Title: Protein levels in human HEK-293 cells exposed to ferric ammonium citrate, oleic acid or both

HEK-293 cells were pre-treated with oleic acid or an ethanol vehicle for about a day, then given a large dose of ferric ammonium citrate (FAC) for 4 hours to model iron overload. Excess iron can trigger ferroptosis, an iron-dependent cell death driven by peroxidation of polyunsaturated phospholipids. Oleic acid, a monounsaturated fatty acid, is thought to protect by displacing polyunsaturated chains from membrane lipids.

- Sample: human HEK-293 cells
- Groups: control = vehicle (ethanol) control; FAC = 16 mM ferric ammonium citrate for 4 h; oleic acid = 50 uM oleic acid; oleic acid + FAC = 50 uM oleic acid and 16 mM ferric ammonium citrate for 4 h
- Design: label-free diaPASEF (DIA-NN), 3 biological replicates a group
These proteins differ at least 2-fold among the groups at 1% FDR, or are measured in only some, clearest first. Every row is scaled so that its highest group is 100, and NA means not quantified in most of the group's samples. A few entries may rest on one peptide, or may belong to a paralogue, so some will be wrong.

gene,control,FAC,oleic acid,oleic acid + FAC
LGMN,100,22,92,24
NDFIP1,29,100,30,91
HAPLN2,100,24,57,21
ITM2B,35,100,36,93
APLP2,38,100,42,95
SLC4A8,100,27,62,19
TMEM59,37,100,34,95
PLIN2,53,46,100,92
PNPLA2,47,42,100,86
LAPTM4B,36,100,44,92
NDFIP2,35,93,37,100
NTN1,28,75,39,100
ITM2C,41,99,40,100
APP,48,100,51,99
GINM1,45,100,42,88
IREB2,100,41,100,42
ID3,100,33,77,42
NPDC1,38,100,38,85
MDK,43,100,46,99
ACVR1B,47,89,53,100
ID1,93,39,100,54
RNF128,65,98,49,100
NRP2,43,100,49,90
UBALD1,100,52,72,49
DPH3,74,59,100,47

Iron-responsive element-binding protein 2 (IREB2) is much lower in both iron-treated groups, as expected from its iron-triggered degradation. Amyloid precursor protein (APP) and several membrane and lysosomal proteins (ITM2B, NDFIP1, LAPTM4B) rise with iron; APP translation is known to be controlled by an iron-responsive element. Perilipin-2 and adipose triglyceride lipase (PNPLA2) peak with oleic acid, consistent with lipid-droplet formation from the added fatty acid.